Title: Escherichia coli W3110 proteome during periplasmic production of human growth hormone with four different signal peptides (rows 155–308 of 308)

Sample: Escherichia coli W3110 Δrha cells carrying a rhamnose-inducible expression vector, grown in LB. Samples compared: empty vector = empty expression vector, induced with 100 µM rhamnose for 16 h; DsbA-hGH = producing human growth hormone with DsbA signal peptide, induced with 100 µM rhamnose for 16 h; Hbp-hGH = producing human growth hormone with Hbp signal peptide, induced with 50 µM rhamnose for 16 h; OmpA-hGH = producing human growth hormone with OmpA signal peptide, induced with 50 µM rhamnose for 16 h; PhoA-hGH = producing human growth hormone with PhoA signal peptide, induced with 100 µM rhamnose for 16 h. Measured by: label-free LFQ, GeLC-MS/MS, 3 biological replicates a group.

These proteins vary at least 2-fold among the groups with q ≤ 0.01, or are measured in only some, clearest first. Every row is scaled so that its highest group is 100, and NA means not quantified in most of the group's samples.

yqaB (Fructose-1-phosphate phosphatase YqaB) [P77475]: empty vector = NA, DsbA-hGH = 54, Hbp-hGH = 33, OmpA-hGH = 100, PhoA-hGH = NA; ycaO (Ribosomal protein S12 methylthiotransferase accessory factor YcaO) [P75838]: empty vector = 50, DsbA-hGH = 69, Hbp-hGH = 100, OmpA-hGH = 67, PhoA-hGH = 40; msbA (ATP-dependent lipid A-core flippase) [P60752]: empty vector = 32, DsbA-hGH = 63, Hbp-hGH = 57, OmpA-hGH = 100, PhoA-hGH = 81; sspB (Stringent starvation protein B) [P0AFZ3]: empty vector = 100, DsbA-hGH = 84, Hbp-hGH = 42, OmpA-hGH = 46, PhoA-hGH = 45; degP (Periplasmic serine endoprotease DegP) [P0C0V0]: empty vector = 35, DsbA-hGH = 100, Hbp-hGH = 79, OmpA-hGH = 77, PhoA-hGH = 52; thrS (Threonine--tRNA ligase) [P0A8M3]: empty vector = 41, DsbA-hGH = 70, Hbp-hGH = 100, OmpA-hGH = 85, PhoA-hGH = 90; dxs (1-deoxy-D-xylulose-5-phosphate synthase) [P77488]: empty vector = 100, DsbA-hGH = 81, Hbp-hGH = 61, OmpA-hGH = 41, PhoA-hGH = 49; hrpA (ATP-dependent RNA helicase HrpA) [P43329]: empty vector = 84, DsbA-hGH = 54, Hbp-hGH = 75, OmpA-hGH = 40, PhoA-hGH = 100; mlaC (Intermembrane phospholipid transport system binding protein MlaC) [P0ADV7]: empty vector = 99, DsbA-hGH = 59, Hbp-hGH = 60, OmpA-hGH = 37, PhoA-hGH = 100; glgP (Glycogen phosphorylase) [P0AC86]: empty vector = 100, DsbA-hGH = 48, Hbp-hGH = 37, OmpA-hGH = 54, PhoA-hGH = 65; fadI (3-ketoacyl-CoA thiolase FadI) [P76503]: empty vector = 39, DsbA-hGH = 95, Hbp-hGH = 70, OmpA-hGH = 100, PhoA-hGH = 98; cysJ (Sulfite reductase [NADPH] flavoprotein alpha-component) [P38038]: empty vector = 39, DsbA-hGH = 100, Hbp-hGH = 60, OmpA-hGH = 68, PhoA-hGH = 46; lpdA (Dihydrolipoyl dehydrogenase) [P0A9P0]: empty vector = 40, DsbA-hGH = 100, Hbp-hGH = 76, OmpA-hGH = 81, PhoA-hGH = 41; metQ (D-methionine-binding lipoprotein MetQ) [P28635]: empty vector = 35, DsbA-hGH = 98, Hbp-hGH = 96, OmpA-hGH = 100, PhoA-hGH = 76; speA (Biosynthetic arginine decarboxylase) [P21170]: empty vector = 39, DsbA-hGH = 87, Hbp-hGH = 100, OmpA-hGH = 94, PhoA-hGH = 57; yjiA (Zinc chaperone YjiA) [P24203]: empty vector = 34, DsbA-hGH = 100, Hbp-hGH = 82, OmpA-hGH = 100, PhoA-hGH = 50; uvrD (DNA helicase II) [P03018]: empty vector = 100, DsbA-hGH = 61, Hbp-hGH = 84, OmpA-hGH = 53, PhoA-hGH = 43; flgE (Flagellar hook protein FlgE) [P75937]: empty vector = 58, DsbA-hGH = 77, Hbp-hGH = 100, OmpA-hGH = 49, PhoA-hGH = 29; pntA (NAD(P) transhydrogenase subunit alpha) [P07001]: empty vector = 36, DsbA-hGH = 100, Hbp-hGH = 77, OmpA-hGH = 99, PhoA-hGH = 79; ybeL (Uncharacterized protein YbeL) [P0AAT9]: empty vector = 100, DsbA-hGH = NA, Hbp-hGH = 38, OmpA-hGH = 19, PhoA-hGH = 17; cysH (Phosphoadenosine 5'-phosphosulfate reductase) [P17854]: empty vector = 38, DsbA-hGH = 87, Hbp-hGH = 95, OmpA-hGH = 100, PhoA-hGH = 67; lepA (Elongation factor 4) [P60785]: empty vector = 46, DsbA-hGH = 40, Hbp-hGH = 100, OmpA-hGH = 62, PhoA-hGH = 77; proV (Glycine betaine/proline betaine transport system ATP-binding protein ProV) [P14175]: empty vector = 41, DsbA-hGH = 97, Hbp-hGH = 79, OmpA-hGH = 100, PhoA-hGH = 55; map (Methionine aminopeptidase) [P0AE18]: empty vector = 100, DsbA-hGH = 37, Hbp-hGH = 61, OmpA-hGH = 34, PhoA-hGH = 61; lplA (Lipoate-protein ligase A) [P32099]: empty vector = 100, DsbA-hGH = NA, Hbp-hGH = NA, OmpA-hGH = 33, PhoA-hGH = NA; creA (Protein CreA) [P0AE91]: empty vector = 40, DsbA-hGH = 76, Hbp-hGH = NA, OmpA-hGH = 100, PhoA-hGH = 34; dcd (dCTP deaminase) [P28248]: empty vector = 51, DsbA-hGH = 68, Hbp-hGH = 35, OmpA-hGH = 100, PhoA-hGH = 68; pldA (Phospholipase A1) [P0A921]: empty vector = 33, DsbA-hGH = 96, Hbp-hGH = 75, OmpA-hGH = 95, PhoA-hGH = 100; tcyN (L-cystine transport system ATP-binding protein TcyN) [P37774]: empty vector = 42, DsbA-hGH = 100, Hbp-hGH = 56, OmpA-hGH = 98, PhoA-hGH = 74; metK (S-adenosylmethionine synthase) [P0A817]: empty vector = 41, DsbA-hGH = 79, Hbp-hGH = 100, OmpA-hGH = 81, PhoA-hGH = 54.
ftsH (ATP-dependent zinc metalloprotease FtsH) [P0AAI3]: empty vector = 37, DsbA-hGH = 89, Hbp-hGH = 100, OmpA-hGH = 92, PhoA-hGH = 76; yfhM (Alpha-2-macroglobulin) [P76578]: empty vector = 92, DsbA-hGH = 76, Hbp-hGH = 41, OmpA-hGH = 70, PhoA-hGH = 100; rpmC (Large ribosomal subunit protein uL29) [P0A7M6]: empty vector = 100, DsbA-hGH = NA, Hbp-hGH = 53, OmpA-hGH = 30, PhoA-hGH = NA; yedD (Uncharacterized lipoprotein YedD) [P31063]: empty vector = 99, DsbA-hGH = 100, Hbp-hGH = 43, OmpA-hGH = 81, PhoA-hGH = 61; asmA (Protein AsmA) [P28249]: empty vector = 81, DsbA-hGH = 97, Hbp-hGH = 41, OmpA-hGH = 82, PhoA-hGH = 100; proC (Pyrroline-5-carboxylate reductase) [P0A9L8]: empty vector = 51, DsbA-hGH = 31, Hbp-hGH = 61, OmpA-hGH = 78, PhoA-hGH = 100; yciT (Uncharacterized HTH-type transcriptional regulator YciT) [P76034]: empty vector = 38, DsbA-hGH = 87, Hbp-hGH = 41, OmpA-hGH = 100, PhoA-hGH = 90; cysM (Cysteine synthase B) [P16703]: empty vector = 43, DsbA-hGH = 74, Hbp-hGH = 100, OmpA-hGH = 56, PhoA-hGH = 67; ndh (Type II NADH:quinone oxidoreductase) [P00393]: empty vector = 30, DsbA-hGH = 69, Hbp-hGH = 89, OmpA-hGH = 100, PhoA-hGH = 40; mreB (Cell shape-determining protein MreB) [P0A9X4]: empty vector = 44, DsbA-hGH = 100, Hbp-hGH = 93, OmpA-hGH = 84, PhoA-hGH = 48; secA (Protein translocase subunit SecA) [P10408]: empty vector = 33, DsbA-hGH = 86, Hbp-hGH = 71, OmpA-hGH = 100, PhoA-hGH = 59; rlmN (Dual-specificity RNA methyltransferase RlmN) [P36979]: empty vector = 38, DsbA-hGH = 54, Hbp-hGH = 46, OmpA-hGH = 100, PhoA-hGH = NA; glnE (Bifunctional glutamine synthetase adenylyltransferase/adenylyl-removing enzyme) [P30870]: empty vector = 84, DsbA-hGH = 100, Hbp-hGH = 35, OmpA-hGH = 55, PhoA-hGH = 68; suhB (Nus factor SuhB) [P0ADG4]: empty vector = 53, DsbA-hGH = 89, Hbp-hGH = 100, OmpA-hGH = 43, PhoA-hGH = 59; aceF (Dihydrolipoyllysine-residue acetyltransferase component of pyruvate dehydrogenase complex) [P06959]: empty vector = 41, DsbA-hGH = 100, Hbp-hGH = 71, OmpA-hGH = 73, PhoA-hGH = 47; iclR (Transcriptional repressor IclR) [P16528]: empty vector = 100, DsbA-hGH = 32, Hbp-hGH = 60, OmpA-hGH = 53, PhoA-hGH = 73; slt (Soluble lytic murein transglycosylase) [P0AGC3]: empty vector = 60, DsbA-hGH = 43, Hbp-hGH = 43, OmpA-hGH = 35, PhoA-hGH = 100; sdhA (Succinate dehydrogenase flavoprotein subunit) [P0AC41]: empty vector = 50, DsbA-hGH = 100, Hbp-hGH = 43, OmpA-hGH = 65, PhoA-hGH = 55; fabI (Enoyl-[acyl-carrier-protein] reductase [NADH] FabI) [P0AEK4]: empty vector = 43, DsbA-hGH = 100, Hbp-hGH = 85, OmpA-hGH = 85, PhoA-hGH = 94; pdxJ (Pyridoxine 5'-phosphate synthase) [P0A794]: empty vector = 40, DsbA-hGH = 84, Hbp-hGH = 100, OmpA-hGH = 97, PhoA-hGH = 85; hslV (ATP-dependent protease subunit HslV) [P0A7B8]: empty vector = 35, DsbA-hGH = 41, Hbp-hGH = 48, OmpA-hGH = 63, PhoA-hGH = 100; frr (Ribosome-recycling factor) [P0A805]: empty vector = 100, DsbA-hGH = NA, Hbp-hGH = 35, OmpA-hGH = 17, PhoA-hGH = 18; fliL (Flagellar protein FliL) [P0ABX8]: empty vector = 37, DsbA-hGH = 83, Hbp-hGH = 74, OmpA-hGH = 100, PhoA-hGH = 36; yhbY (RNA-binding protein YhbY) [P0AGK4]: empty vector = 100, DsbA-hGH = 33, Hbp-hGH = 84, OmpA-hGH = 94, PhoA-hGH = 76; rlmE (Ribosomal RNA large subunit methyltransferase E) [P0C0R7]: empty vector = 100, DsbA-hGH = 50, Hbp-hGH = 44, OmpA-hGH = 55, PhoA-hGH = 37; mdoD (Glucans biosynthesis protein D) [P40120]: empty vector = 100, DsbA-hGH = 47, Hbp-hGH = 52, OmpA-hGH = 45, PhoA-hGH = 94; malT (HTH-type transcriptional regulator MalT) [P06993]: empty vector = 53, DsbA-hGH = 36, Hbp-hGH = 48, OmpA-hGH = 100, PhoA-hGH = 42; cheR (Chemotaxis protein methyltransferase) [P07364]: empty vector = 33, DsbA-hGH = 73, Hbp-hGH = 100, OmpA-hGH = 75, PhoA-hGH = 39; leuS (Leucine--tRNA ligase) [P07813]: empty vector = 78, DsbA-hGH = 39, Hbp-hGH = 84, OmpA-hGH = 90, PhoA-hGH = 100; pfkA (ATP-dependent 6-phosphofructokinase isozyme 1) [P0A796]: empty vector = 46, DsbA-hGH = 100, Hbp-hGH = 89, OmpA-hGH = 78, PhoA-hGH = 91.
atpG (ATP synthase gamma chain) [P0ABA6]: empty vector = 45, DsbA-hGH = 68, Hbp-hGH = 100, OmpA-hGH = 69, PhoA-hGH = 74; ybhS (Probable multidrug ABC transporter permease YbhS) [P0AFQ2]: empty vector = 100, DsbA-hGH = NA, Hbp-hGH = 80, OmpA-hGH = NA, PhoA-hGH = 35; gcd (Quinoprotein glucose dehydrogenase) [P15877]: empty vector = 46, DsbA-hGH = 42, Hbp-hGH = 99, OmpA-hGH = 100, PhoA-hGH = 69; dacA (D-alanyl-D-alanine carboxypeptidase DacA) [P0AEB2]: empty vector = 42, DsbA-hGH = 100, Hbp-hGH = 65, OmpA-hGH = 71, PhoA-hGH = 49; nagA (N-acetylglucosamine-6-phosphate deacetylase) [P0AF18]: empty vector = 100, DsbA-hGH = 53, Hbp-hGH = 67, OmpA-hGH = 43, PhoA-hGH = 37; flgH (Flagellar L-ring protein) [P0A6S0]: empty vector = 68, DsbA-hGH = 100, Hbp-hGH = 82, OmpA-hGH = 34, PhoA-hGH = 37; dnaG (DNA primase) [P0ABS5]: empty vector = 100, DsbA-hGH = NA, Hbp-hGH = 43, OmpA-hGH = 46, PhoA-hGH = 50; tsx (Nucleoside-specific channel-forming protein Tsx) [P0A927]: empty vector = 36, DsbA-hGH = 75, Hbp-hGH = 100, OmpA-hGH = 78, PhoA-hGH = 69; tatB (Sec-independent protein translocase protein TatB) [P69425]: empty vector = 72, DsbA-hGH = 100, Hbp-hGH = 66, OmpA-hGH = 44, PhoA-hGH = 80; yajO (1-deoxyxylulose-5-phosphate synthase YajO) [P77735]: empty vector = 100, DsbA-hGH = 51, Hbp-hGH = 37, OmpA-hGH = 67, PhoA-hGH = 53; pntB (NAD(P) transhydrogenase subunit beta) [P0AB67]: empty vector = NA, DsbA-hGH = 100, Hbp-hGH = 49, OmpA-hGH = 96, PhoA-hGH = 58; dapB (4-hydroxy-tetrahydrodipicolinate reductase) [P04036]: empty vector = 41, DsbA-hGH = 100, Hbp-hGH = 63, OmpA-hGH = 56, PhoA-hGH = 66; rsmI (Ribosomal RNA small subunit methyltransferase I) [P67087]: empty vector = 55, DsbA-hGH = 72, Hbp-hGH = 100, OmpA-hGH = 85, PhoA-hGH = 40; oxyR (DNA-binding transcriptional dual regulator OxyR) [P0ACQ4]: empty vector = 35, DsbA-hGH = 47, Hbp-hGH = 100, OmpA-hGH = 93, PhoA-hGH = 53; fliG (Flagellar motor switch protein FliG) [P0ABZ1]: empty vector = 50, DsbA-hGH = 100, Hbp-hGH = 86, OmpA-hGH = 92, PhoA-hGH = 49; tsr (Methyl-accepting chemotaxis protein I) [P02942]: empty vector = 45, DsbA-hGH = 87, Hbp-hGH = 100, OmpA-hGH = 75, PhoA-hGH = 44; gabD (Succinate-semialdehyde dehydrogenase [NADP(+)] GabD) [P25526]: empty vector = 100, DsbA-hGH = 46, Hbp-hGH = 39, OmpA-hGH = 48, PhoA-hGH = 95; bamD (Outer membrane protein assembly factor BamD) [P0AC02]: empty vector = 45, DsbA-hGH = 100, Hbp-hGH = 49, OmpA-hGH = 50, PhoA-hGH = 50; cysN (Sulfate adenylyltransferase subunit 1) [P23845]: empty vector = 39, DsbA-hGH = 100, Hbp-hGH = 48, OmpA-hGH = 84, PhoA-hGH = 40; amiC (N-acetylmuramoyl-L-alanine amidase AmiC) [P63883]: empty vector = 100, DsbA-hGH = 49, Hbp-hGH = 57, OmpA-hGH = 41, PhoA-hGH = 55; TorA-hGH-His (with TorA): empty vector = NA, DsbA-hGH = 75, Hbp-hGH = 70, OmpA-hGH = 100, PhoA-hGH = 39; smpB (SsrA-binding protein) [P0A832]: empty vector = NA, DsbA-hGH = NA, Hbp-hGH = 100, OmpA-hGH = 40, PhoA-hGH = NA; gltD (Glutamate synthase [NADPH] small chain) [P09832]: empty vector = 67, DsbA-hGH = 64, Hbp-hGH = 49, OmpA-hGH = 38, PhoA-hGH = 100; nagB (Glucosamine-6-phosphate deaminase) [P0A759]: empty vector = 49, DsbA-hGH = 73, Hbp-hGH = 100, OmpA-hGH = 82, PhoA-hGH = 93; rplA (Large ribosomal subunit protein uL1) [P0A7L0]: empty vector = 48, DsbA-hGH = 88, Hbp-hGH = 100, OmpA-hGH = 79, PhoA-hGH = 87; gatA (PTS system galactitol-specific EIIA component) [P69828]: empty vector = 28, DsbA-hGH = 100, Hbp-hGH = 45, OmpA-hGH = 85, PhoA-hGH = NA; rnpA (Ribonuclease P protein component) [P0A7Y8]: empty vector = 39, DsbA-hGH = 38, Hbp-hGH = 100, OmpA-hGH = 96, PhoA-hGH = 53; cheZ (Protein phosphatase CheZ) [P0A9H9]: empty vector = 100, DsbA-hGH = 40, Hbp-hGH = 30, OmpA-hGH = 37, PhoA-hGH = NA; nagC (DNA-binding transcriptional dual regulator NagC) [P0AF20]: empty vector = 100, DsbA-hGH = NA, Hbp-hGH = 44, OmpA-hGH = 40, PhoA-hGH = 64; yaaA (DNA-binding and peroxide stress resistance protein YaaA) [P0A8I3]: empty vector = 38, DsbA-hGH = 84, Hbp-hGH = 64, OmpA-hGH = 84, PhoA-hGH = 100.
glcD (Glycolate oxidase subunit GlcD) [P0AEP9]: empty vector = 77, DsbA-hGH = 56, Hbp-hGH = 45, OmpA-hGH = 61, PhoA-hGH = 100; purB (Adenylosuccinate lyase) [P0AB89]: empty vector = 60, DsbA-hGH = 58, Hbp-hGH = 100, OmpA-hGH = 71, PhoA-hGH = 46; yfcH (Epimerase family protein YfcH) [P77775]: empty vector = 100, DsbA-hGH = 78, Hbp-hGH = 41, OmpA-hGH = 40, PhoA-hGH = 79; rpoA (DNA-directed RNA polymerase subunit alpha) [P0A7Z4]: empty vector = 44, DsbA-hGH = 100, Hbp-hGH = 81, OmpA-hGH = 87, PhoA-hGH = 42; ubiE (Ubiquinone/menaquinone biosynthesis C-methyltransferase UbiE) [P0A887]: empty vector = 100, DsbA-hGH = 76, Hbp-hGH = 52, OmpA-hGH = 49, PhoA-hGH = 70; speB (Agmatinase) [P60651]: empty vector = 49, DsbA-hGH = 98, Hbp-hGH = 99, OmpA-hGH = 100, PhoA-hGH = 85; ybjQ (UPF0145 protein YbjQ) [P0A8C1]: empty vector = 60, DsbA-hGH = 95, Hbp-hGH = 100, OmpA-hGH = 46, PhoA-hGH = NA; wzzB (Chain length determinant protein) [P76372]: empty vector = 42, DsbA-hGH = 82, Hbp-hGH = 96, OmpA-hGH = 100, PhoA-hGH = 52; mfd (Transcription-repair-coupling factor) [P30958]: empty vector = 100, DsbA-hGH = 51, Hbp-hGH = 43, OmpA-hGH = 66, PhoA-hGH = 89; potA (Spermidine/putrescine import ATP-binding protein PotA) [P69874]: empty vector = 57, DsbA-hGH = 100, Hbp-hGH = 86, OmpA-hGH = 88, PhoA-hGH = 50; rdgC (Recombination-associated protein RdgC) [P36767]: empty vector = 41, DsbA-hGH = 83, Hbp-hGH = 91, OmpA-hGH = 100, PhoA-hGH = 80; fliH (Flagellar assembly protein FliH) [P31068]: empty vector = 55, DsbA-hGH = 87, Hbp-hGH = 100, OmpA-hGH = 70, PhoA-hGH = 44; rpsC (Small ribosomal subunit protein uS3) [P0A7V3]: empty vector = 47, DsbA-hGH = 54, Hbp-hGH = 100, OmpA-hGH = 87, PhoA-hGH = 89; aas (Bifunctional protein Aas) [P31119]: empty vector = NA, DsbA-hGH = 100, Hbp-hGH = 58, OmpA-hGH = 87, PhoA-hGH = 40; fecA (Fe(3+) dicitrate transport protein FecA) [P13036]: empty vector = 41, DsbA-hGH = 80, Hbp-hGH = 100, OmpA-hGH = 91, PhoA-hGH = 43; flgF (Flagellar basal-body rod protein FlgF) [P75938]: empty vector = 49, DsbA-hGH = 100, Hbp-hGH = 74, OmpA-hGH = 92, PhoA-hGH = 44; glyQ (Glycine--tRNA ligase alpha subunit) [P00960]: empty vector = 48, DsbA-hGH = 74, Hbp-hGH = 76, OmpA-hGH = 100, PhoA-hGH = 56; thiD (Hydroxymethylpyrimidine/phosphomethylpyrimidine kinase) [P76422]: empty vector = NA, DsbA-hGH = 100, Hbp-hGH = 39, OmpA-hGH = 39, PhoA-hGH = NA; sucB (Dihydrolipoyllysine-residue succinyltransferase component of 2-oxoglutarate dehydrogenase complex) [P0AFG6]: empty vector = 48, DsbA-hGH = 100, Hbp-hGH = 88, OmpA-hGH = 83, PhoA-hGH = 60; nrdB (Ribonucleoside-diphosphate reductase 1 subunit beta) [P69924]: empty vector = 72, DsbA-hGH = 43, Hbp-hGH = 100, OmpA-hGH = 53, PhoA-hGH = 43; fliM (Flagellar motor switch protein FliM) [P06974]: empty vector = 56, DsbA-hGH = 100, Hbp-hGH = 97, OmpA-hGH = 75, PhoA-hGH = 50; glaH (Glutarate 2-hydroxylase) [P76621]: empty vector = 78, DsbA-hGH = 94, Hbp-hGH = 46, OmpA-hGH = 71, PhoA-hGH = 100; proQ (RNA chaperone ProQ) [P45577]: empty vector = 50, DsbA-hGH = 50, Hbp-hGH = 100, OmpA-hGH = 89, PhoA-hGH = 90; panB (3-methyl-2-oxobutanoate hydroxymethyltransferase) [P31057]: empty vector = 48, DsbA-hGH = 99, Hbp-hGH = 90, OmpA-hGH = 99, PhoA-hGH = 100; glcE (Glycolate oxidase subunit GlcE) [P52073]: empty vector = 100, DsbA-hGH = 54, Hbp-hGH = 42, OmpA-hGH = 62, PhoA-hGH = 94; ygiM (Uncharacterized protein YgiM) [P0ADT8]: empty vector = 43, DsbA-hGH = 72, Hbp-hGH = 80, OmpA-hGH = 100, PhoA-hGH = 69; btuR (Corrinoid adenosyltransferase) [P0A9H5]: empty vector = 52, DsbA-hGH = 43, Hbp-hGH = 48, OmpA-hGH = 100, PhoA-hGH = 82; ribF (Bifunctional riboflavin kinase/FMN adenylyltransferase) [P0AG40]: empty vector = 100, DsbA-hGH = 51, Hbp-hGH = 51, OmpA-hGH = 44, PhoA-hGH = NA; rapZ (RNase adapter protein RapZ) [P0A894]: empty vector = 45, DsbA-hGH = 82, Hbp-hGH = 89, OmpA-hGH = 100, PhoA-hGH = 46; yjhU (Uncharacterized transcriptional regulator YjhU) [P39356]: empty vector = 49, DsbA-hGH = 91, Hbp-hGH = 69, OmpA-hGH = 65, PhoA-hGH = 100.
lpoB (Penicillin-binding protein activator LpoB) [P0AB38]: empty vector = 100, DsbA-hGH = 97, Hbp-hGH = 54, OmpA-hGH = 48, PhoA-hGH = 72; ggaR (HTH-type transcriptional regulator GgaR) [P0ACM5]: empty vector = 45, DsbA-hGH = NA, Hbp-hGH = 68, OmpA-hGH = 61, PhoA-hGH = 100; iscA (Iron-binding protein IscA) [P0AAC8]: empty vector = 100, DsbA-hGH = NA, Hbp-hGH = NA, OmpA-hGH = 48, PhoA-hGH = 46; tyrS (Tyrosine--tRNA ligase) [P0AGJ9]: empty vector = 50, DsbA-hGH = 99, Hbp-hGH = 100, OmpA-hGH = 89, PhoA-hGH = 96; rodZ (Cytoskeleton protein RodZ) [P27434]: empty vector = 45, DsbA-hGH = 93, Hbp-hGH = 79, OmpA-hGH = 100, PhoA-hGH = 66; acuI (Probable acrylyl-CoA reductase AcuI) [P26646]: empty vector = 100, DsbA-hGH = 81, Hbp-hGH = 46, OmpA-hGH = 49, PhoA-hGH = 68; gltA (Citrate synthase) [P0ABH7]: empty vector = 47, DsbA-hGH = 100, Hbp-hGH = 85, OmpA-hGH = 92, PhoA-hGH = 68; rsgA (Small ribosomal subunit biogenesis GTPase RsgA) [P39286]: empty vector = 94, DsbA-hGH = 48, Hbp-hGH = 79, OmpA-hGH = 56, PhoA-hGH = 100; coaBC (Coenzyme A biosynthesis bifunctional protein CoaBC) [P0ABQ0]: empty vector = 46, DsbA-hGH = 85, Hbp-hGH = 66, OmpA-hGH = 100, PhoA-hGH = 71; mukF (Chromosome partition protein MukF) [P60293]: empty vector = 63, DsbA-hGH = 100, Hbp-hGH = 90, OmpA-hGH = 68, PhoA-hGH = 47; mscM (Miniconductance mechanosensitive channel MscM) [P39285]: empty vector = NA, DsbA-hGH = NA, Hbp-hGH = 38, OmpA-hGH = 54, PhoA-hGH = 100; iscS (Cysteine desulfurase IscS) [P0A6B7]: empty vector = 100, DsbA-hGH = 47, Hbp-hGH = 55, OmpA-hGH = 55, PhoA-hGH = 67; yadG (Uncharacterized ABC transporter ATP-binding protein YadG) [P36879]: empty vector = 52, DsbA-hGH = 100, Hbp-hGH = 71, OmpA-hGH = 58, PhoA-hGH = 48; exuR (Exu regulon transcriptional regulator) [P0ACL2]: empty vector = 51, DsbA-hGH = 50, Hbp-hGH = 87, OmpA-hGH = 74, PhoA-hGH = 100; aceE (Pyruvate dehydrogenase E1 component) [P0AFG8]: empty vector = 49, DsbA-hGH = 100, Hbp-hGH = 76, OmpA-hGH = 82, PhoA-hGH = 73; aes (Acetyl esterase) [P23872]: empty vector = 52, DsbA-hGH = NA, Hbp-hGH = NA, OmpA-hGH = NA, PhoA-hGH = 100; queC (7-cyano-7-deazaguanine synthase) [P77756]: empty vector = 100, DsbA-hGH = NA, Hbp-hGH = 27, OmpA-hGH = 44, PhoA-hGH = 71; azoR (FMN-dependent NADH:quinone oxidoreductase) [P41407]: empty vector = 100, DsbA-hGH = NA, Hbp-hGH = NA, OmpA-hGH = 41, PhoA-hGH = 43; msrC (Free methionine-R-sulfoxide reductase) [P76270]: empty vector = 100, DsbA-hGH = NA, Hbp-hGH = 54, OmpA-hGH = 40, PhoA-hGH = NA; ppiB (Peptidyl-prolyl cis-trans isomerase B) [P23869]: empty vector = 54, DsbA-hGH = NA, Hbp-hGH = 100, OmpA-hGH = NA, PhoA-hGH = NA; lolE (Lipoprotein-releasing system transmembrane protein LolE) [P75958]: empty vector = NA, DsbA-hGH = 44, Hbp-hGH = 68, OmpA-hGH = 60, PhoA-hGH = 100; srlE (PTS system glucitol/sorbitol-specific EIIB component) [P56580]: empty vector = NA, DsbA-hGH = 54, Hbp-hGH = 100, OmpA-hGH = 86, PhoA-hGH = 59; yggL (Uncharacterized protein YggL) [P38521]: empty vector = 100, DsbA-hGH = NA, Hbp-hGH = NA, OmpA-hGH = NA, PhoA-hGH = 57; tcyL (L-cystine transport system permease protein TcyL) [P0AFT2]: empty vector = NA, DsbA-hGH = NA, Hbp-hGH = 63, OmpA-hGH = 100, PhoA-hGH = 45; gpt (Xanthine-guanine phosphoribosyltransferase) [P0A9M5]: empty vector = 100, DsbA-hGH = 53, Hbp-hGH = NA, OmpA-hGH = 87, PhoA-hGH = 52; pdxH (Pyridoxine/pyridoxamine 5'-phosphate oxidase) [P0AFI7]: empty vector = 94, DsbA-hGH = NA, Hbp-hGH = 76, OmpA-hGH = 69, PhoA-hGH = 100; hyfG (Hydrogenase-4 component G) [P77329]: empty vector = 100, DsbA-hGH = NA, Hbp-hGH = 72, OmpA-hGH = NA, PhoA-hGH = NA; yeiP (Elongation factor P-like protein) [P0A6N8]: empty vector = 93, DsbA-hGH = NA, Hbp-hGH = 100, OmpA-hGH = 70, PhoA-hGH = NA; paaH (3-hydroxyadipyl-CoA dehydrogenase) [P76083]: empty vector = NA, DsbA-hGH = 99, Hbp-hGH = 77, OmpA-hGH = 100, PhoA-hGH = NA; flhA (Flagellar biosynthesis protein FlhA) [P76298]: empty vector = NA, DsbA-hGH = NA, Hbp-hGH = 100, OmpA-hGH = 95, PhoA-hGH = NA.
phoA (Alkaline phosphatase) [P00634]: empty vector = NA, DsbA-hGH = NA, Hbp-hGH = NA, OmpA-hGH = NA, PhoA-hGH = 100; ratB (UPF0125 protein RatB) [P52119]: empty vector = NA, DsbA-hGH = NA, Hbp-hGH = NA, OmpA-hGH = 100, PhoA-hGH = NA; proX (Glycine betaine/proline betaine-binding periplasmic protein) [P0AFM2]: empty vector = NA, DsbA-hGH = NA, Hbp-hGH = 100, OmpA-hGH = NA, PhoA-hGH = NA; lacA (Galactoside O-acetyltransferase) [P07464]: empty vector = NA, DsbA-hGH = NA, Hbp-hGH = 100, OmpA-hGH = NA, PhoA-hGH = NA.